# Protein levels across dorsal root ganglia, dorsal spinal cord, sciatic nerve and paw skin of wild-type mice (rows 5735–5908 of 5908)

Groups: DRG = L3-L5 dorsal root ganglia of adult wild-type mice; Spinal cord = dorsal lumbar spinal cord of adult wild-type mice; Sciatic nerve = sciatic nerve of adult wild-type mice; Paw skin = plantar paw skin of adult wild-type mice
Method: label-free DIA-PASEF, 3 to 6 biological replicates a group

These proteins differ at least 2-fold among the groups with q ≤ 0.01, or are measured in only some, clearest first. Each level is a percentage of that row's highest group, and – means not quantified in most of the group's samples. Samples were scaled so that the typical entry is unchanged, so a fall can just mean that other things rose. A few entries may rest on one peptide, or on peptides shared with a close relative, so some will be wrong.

| Symbol | Protein name | DRG | Spinal cord | Sciatic nerve | Paw skin |
| --- | --- | --- | --- | --- | --- |
| Arhgef5 | Rho guanine nucleotide exchange factor 5 | – | – | – | 100 |
| Tiam1 | Rho guanine nucleotide exchange factor TIAM1 | – | – | – | 100 |
| Trip13 | Pachytene checkpoint protein 2 homolog | – | – | – | 100 |
| Ighv1-62-3/Ighv1-72 | Ig heavy chain V region 1-62-3 | – | – | – | 100 |
| Tuba3a | Tubulin alpha-3 chain | – | – | – | 100 |
| Foxj2 | Forkhead box protein J2 | – | – | – | 100 |
| Mcm6 | DNA replication licensing factor MCM6 | – | – | – | 100 |
| Sarg | Specifically androgen-regulated gene protein | – | – | – | 100 |
| Rrm2 | Ribonucleoside-diphosphate reductase subunit M2 | – | – | – | 100 |
| Xirp2 | Xin actin-binding repeat-containing protein 2 | – | – | – | 100 |
| Gjb3 | Gap junction beta-3 protein | – | – | – | 100 |
| Ammecr1 | Nuclear protein AMMECR1 | – | – | – | 100 |
| Cyp2b10 | Cytochrome P450 2B10 | – | – | – | 100 |
| Hal | Histidine ammonia-lyase | – | – | – | 100 |
| Stap2 | Signal-transducing adaptor protein 2 | – | – | – | 100 |
| Pla2g4e | Cytosolic phospholipase A2 epsilon | – | – | – | 100 |
| Usp3 | Ubiquitin carboxyl-terminal hydrolase 3 | – | – | – | 100 |
| Atp6v0a4 | V-type proton ATPase 116 kDa subunit a 4 | – | – | – | 100 |
| Tp63 | Tumor protein 63 | – | – | – | 100 |
| Tfap2a/Tfap2c | Transcription factor AP-2-alpha | – | – | – | 100 |
| Ivl | Involucrin | – | – | – | 100 |
| Lamc2 | Laminin subunit gamma-2 | – | – | – | 100 |
| Klc3 | Kinesin light chain 3 | – | – | – | 100 |
| Prom2 | Prominin-2 | – | – | – | 100 |
| Top2a/Top2b | DNA topoisomerase 2-alpha | – | – | – | 100 |
| Scel | Sciellin | – | – | – | 100 |
| Tdh | L-threonine 3-dehydrogenase, mitochondrial | – | – | – | 100 |
| Myo19 | Unconventional myosin-XIX | – | – | – | 100 |
| Pla2g2f | Group IIF secretory phospholipase A2 | – | – | – | 100 |
| Obp1a | Odorant-binding protein 1a | – | – | – | 100 |
| Ppp4r3b | Serine/threonine-protein phosphatase 4 regulatory subunit 3B | – | – | – | 100 |
| Acp7 | Acid phosphatase type 7 | – | – | – | 100 |
| Tlcd3a | TLC domain-containing protein 3A | – | – | – | 100 |
| Wfdc12 | WAP four-disulfide core domain protein 12 | – | – | – | 100 |
| Tprg1 | Tumor protein p63-regulated gene 1 protein | – | – | – | 100 |
| Rbp2 | Retinol-binding protein 2 | – | – | – | 100 |
| Mapk13 | Mitogen-activated protein kinase 13 | – | – | – | 100 |
| Aplf | Aprataxin and PNK-like factor | – | – | – | 100 |
| Bpifc | BPI fold-containing family C protein | – | – | – | 100 |
| Mcm3 | DNA replication licensing factor MCM3 | – | – | – | 100 |
| Esrp2 | Epithelial splicing regulatory protein 2 | – | – | – | 100 |
| Bnipl | Bcl-2/adenovirus E1B 19 kDa-interacting protein 2-like protein | – | – | – | 100 |
| Mcm4 | DNA replication licensing factor MCM4 | – | – | – | 100 |
| Sytl1 | Synaptotagmin-like protein 1 | – | – | – | 100 |
| Obp1b | Odorant-binding protein 1b | – | – | – | 100 |
| Atp6v1c2 | V-type proton ATPase subunit C 2 | – | – | – | 100 |
| Pdzk1ip1 | PDZK1-interacting protein 1 | – | – | – | 100 |
| Sptlc3 | Serine palmitoyltransferase 3 | – | – | – | 100 |
| Sec14l4 | SEC14-like protein 4 | – | – | – | 100 |
| Nectin4 | Nectin-4 | – | – | – | 100 |
| Il36b | Interleukin-36 beta | – | – | – | 100 |
| Ube2d2b | Ubiquitin-conjugating enzyme E2 D2B | – | – | – | 100 |
| Cmc1 | COX assembly mitochondrial protein homolog | – | 100 | – | – |
| Sdr9c7 | Short-chain dehydrogenase/reductase family 9C member 7 | – | – | – | 100 |
| Igsf10 | Immunoglobulin superfamily member 10 | – | – | 100 | – |
| Map6d1 | MAP6 domain-containing protein 1 | – | 100 | – | – |
| Acan | Aggrecan core protein | – | 100 | – | – |
| Slc30a3 | Probable proton-coupled zinc antiporter SLC30A3 | – | 100 | – | – |
| Gria1 | Glutamate receptor 1 | – | 100 | – | – |
| Flt1/Kit/Mapk1/… | Vascular endothelial growth factor receptor 1 | – | 100 | – | – |
| Cacng2 | Voltage-dependent calcium channel gamma-2 subunit | – | 100 | – | – |
| Shd | SH2 domain-containing adapter protein D | – | 100 | – | – |
| Slc38a3 | Sodium-coupled neutral amino acid transporter 3 | – | 100 | – | – |
| Stmn4 | Stathmin-4 | – | 100 | – | – |
| Kdr/Mapk1/Mapk3/… | Vascular endothelial growth factor receptor 2 | – | – | 100 | – |
| Syt12 | Synaptotagmin-12 | – | 100 | – | – |
| Shank1 | SH3 and multiple ankyrin repeat domains protein 1 | – | 100 | – | – |
| Gabra1/Gabra2/Gabra3 | Gamma-aminobutyric acid receptor subunit alpha-1 | – | 100 | – | – |
| Mtatp8 | ATP synthase F(0) complex subunit 8 | – | 100 | – | – |
| Dgkb | Diacylglycerol kinase beta | – | 100 | – | – |
| Gabrb1/Gabrb2/Gabrb3 | Gamma-aminobutyric acid receptor subunit beta-1 | – | 100 | – | – |
| Tle1/Tle3 | Transducin-like enhancer protein 1 | 100 | – | – | – |
| Stard9 | StAR-related lipid transfer protein 9 | – | – | 100 | – |
| Slc39a12 | Zinc transporter ZIP12 | – | 100 | – | – |
| Gprin1 | G protein-regulated inducer of neurite outgrowth 1 | – | 100 | – | – |
| Tmem9/Tmem9b | Proton-transporting V-type ATPase complex assembly regulator TMEM9 | – | 100 | – | – |
| Adcy8 | Adenylate cyclase type 8 | – | 100 | – | – |
| Grm5 | Metabotropic glutamate receptor 5 | – | 100 | – | – |
| Pycr1/Pycr2 | Pyrroline-5-carboxylate reductase 1, mitochondrial | – | 100 | – | – |
| Gabra3 | Gamma-aminobutyric acid receptor subunit alpha-3 | – | 100 | – | – |
| Agap2 | Arf-GAP with GTPase, ANK repeat and PH domain-containing protein 2 | – | 100 | – | – |
| Scn2a | Sodium channel protein type 2 subunit alpha | – | 100 | – | – |
| Slc7a10 | Asc-type amino acid transporter 1 | – | 100 | – | – |
| Bsn | Protein bassoon | – | 100 | – | – |
| Arnt2 | Aryl hydrocarbon receptor nuclear translocator 2 | – | 100 | – | – |
| Scrg1 | Scrapie-responsive protein 1 | – | 100 | – | – |
| Gjb6 | Gap junction beta-6 protein | – | 100 | – | – |
| Fam149b1 | Primary cilium assembly protein FAM149B1 | – | 100 | – | – |
| Dnajb7 | DnaJ homolog subfamily B member 7 | – | 100 | – | – |
| Nxpe4 | NXPE family member 4 | – | – | 100 | – |
| Frmd5 | FERM domain-containing protein 5 | – | 100 | – | – |
| Cit | Citron Rho-interacting kinase | – | 100 | – | – |
| Scn2b | Sodium channel regulatory subunit beta-2 | – | 100 | – | – |
| Crygs | Gamma-crystallin S | – | – | 100 | – |
| Fbxo41 | F-box only protein 41 | – | 100 | – | – |
| H2ax | Histone H2AX | – | 100 | – | – |
| Ntn4 | Netrin-4 | – | – | 100 | – |
| Prkcg | Protein kinase C gamma type | – | 100 | – | – |
| Igfbp5 | Insulin-like growth factor-binding protein 5 | – | – | 100 | – |
| Gabarap/Gabarapl1/Gabarapl2 | Gamma-aminobutyric acid receptor-associated protein | – | 100 | – | – |
| Lvrn | Aminopeptidase Q | – | – | 100 | – |
| H3c1 | Histone H3.1 | – | 100 | – | – |
| Hspa1l/Hspa2/Hspa5/… | Heat shock 70 kDa protein 1-like | – | 100 | – | – |
| H2bc4/H2bc9 | Histone H2B type 1-C/E/G | – | – | 100 | – |
| Mobp | Myelin-associated oligodendrocyte basic protein | – | 100 | – | – |
| Serpina3c/Serpina3f/Serpina3k/… | Serine protease inhibitor A3C | – | – | 100 | – |
| Cacna1e | Voltage-dependent R-type calcium channel subunit alpha-1E | – | 100 | – | – |
| Glra1 | Glycine receptor subunit alpha-1 | – | 100 | – | – |
| Spata45 | Spermatogenesis-associated protein 45 | – | 100 | – | – |
| Unc13c | Protein unc-13 homolog C | – | 100 | – | – |
| Slc17a7 | Vesicular glutamate transporter 1 | – | 100 | – | – |
| Mup17/Mup2 | Major urinary protein 17 | – | – | 100 | – |
| Akap7 |  | – | 100 | – | – |
| Ndst4 | Bifunctional heparan sulfate N-deacetylase/N-sulfotransferase 4 | 100 | – | – | – |
| Cpa4 | Carboxypeptidase A4 | – | – | – | 100 |
| Tia1/Tial1 | Cytotoxic granule associated RNA binding protein TIA1 | 100 | – | – | – |
| Sox9 | Transcription factor SOX-9 | – | 100 | – | – |
| Grin2c | Glutamate receptor ionotropic, NMDA 2C | – | 100 | – | – |
| Pdyn | Proenkephalin-B | – | 100 | – | – |
| Mcm5 | DNA replication licensing factor MCM5 | – | – | – | 100 |
| Eva1a | Protein eva-1 homolog A | – | 100 | – | – |
| Kif14 | Kinesin-like protein KIF14 | 100 | – | – | – |
| Xylt1 | Xylosyltransferase 1 | – | – | 100 | – |
| Rp1 | Oxygen-regulated protein 1 | – | – | 100 | – |
| Mphosph10 | U3 small nucleolar ribonucleoprotein protein MPP10 | – | – | – | 100 |
| Krt18 | Keratin, type I cytoskeletal 18 | – | – | – | 100 |
| Kri1 | Protein KRI1 homolog | – | – | – | 100 |
| Krt8 | Keratin, type II cytoskeletal 8 | – | – | – | 100 |
| Dmkn | Dermokine | – | – | – | 100 |
| Znf185 | Zinc finger protein 185 | – | – | – | 100 |
| Serpina9 | Serpin A9 | – | – | – | 100 |
| Tacstd2 | Tumor-associated calcium signal transducer 2 | – | – | – | 100 |
| Tuba1c/Tuba4a/Tuba8 | Tubulin alpha-1C chain | – | – | – | 100 |
| Trim29 | Tripartite motif-containing protein 29 | – | – | – | 100 |
| Ly6d | Lymphocyte antigen 6D | – | – | – | 100 |
| Sh3rf2 | E3 ubiquitin-protein ligase SH3RF2 | – | – | – | 100 |
| Pof1b | Protein POF1B | – | – | – | 100 |
| Serpina12 | Serpin A12 | – | – | – | 100 |
| Endou | Uridylate-specific endoribonuclease | – | – | – | 100 |
| Pkp3 | Plakophilin-3 | – | – | – | 100 |
| Klf4 | Krueppel-like factor 4 | – | – | – | 100 |
| Stfa1 | Stefin-1 | – | – | – | 100 |
| Gsdma | Gasdermin-A | – | – | – | 100 |
| Orm3 | Alpha-1-acid glycoprotein 3 | 100 | – | – | – |
| C1qtnf9 | Complement C1q and tumor necrosis factor-related protein 9 | – | – | 100 | – |
| F13b | Coagulation factor XIII B chain | – | – | 100 | – |
| H2-Q8 | H-2 class I histocompatibility antigen, Q8 alpha chain | 100 | – | – | – |
| Panx2 | Pannexin-2 | – | 100 | – | – |
| Robo1 | Roundabout homolog 1 | – | 100 | – | – |
| Opalin | Opalin | – | 100 | – | – |
| Cdk18 | Cyclin-dependent kinase 18 | – | 100 | – | – |
| Syt3 | Synaptotagmin-3 | – | 100 | – | – |
| Tenm1/Tenm4 | Teneurin-1 | – | 100 | – | – |
| Slc14a1 | Urea transporter 1 | – | 100 | – | – |
| Pde4a/Pde4d | 3',5'-cyclic-AMP phosphodiesterase 4A | – | 100 | – | – |
| Nlgn4l | Neuroligin 4-like | – | 100 | – | – |
| Atg9a | Autophagy-related protein 9A | – | 100 | – | – |
| Col4a3 | Collagen alpha-3(IV) chain | – | – | 100 | – |
| Gabrb3 | Gamma-aminobutyric acid receptor subunit beta-3 | – | 100 | – | – |
| Gabrb2 | Gamma-aminobutyric acid receptor subunit beta-2 | – | 100 | – | – |
| Msln | Mesothelin | – | – | 100 | – |
| Extl3 | Exostosin-like 3 | 100 | – | – | – |
| Dao | D-amino-acid oxidase | – | 100 | – | – |
| Svop | Synaptic vesicle 2-related protein | – | 100 | – | – |
| Rgs17 | Regulator of G-protein signaling 17 | – | 100 | – | – |
| Sh3rf3 | E3 ubiquitin-protein ligase SH3RF3 | – | 100 | – | – |
| Nsun4 |  | 100 | – | – | – |
| Cldn10 | Claudin-10 | – | 100 | – | – |
| Evi2a | Protein EVI2A | – | 100 | – | – |
| Alkbh7 | Alpha-ketoglutarate-dependent dioxygenase alkB homolog 7, mitochondrial | – | – | 100 | – |
| Wnt2b | Protein Wnt-2b | – | – | 100 | – |
| Chd6 | Chromodomain-helicase-DNA-binding protein 6 | – | – | 100 | – |
| Hmcn2 | Hemicentin-2 | – | – | 100 | – |
| Tmprss11d | Transmembrane protease serine 11D | – | – | – | 100 |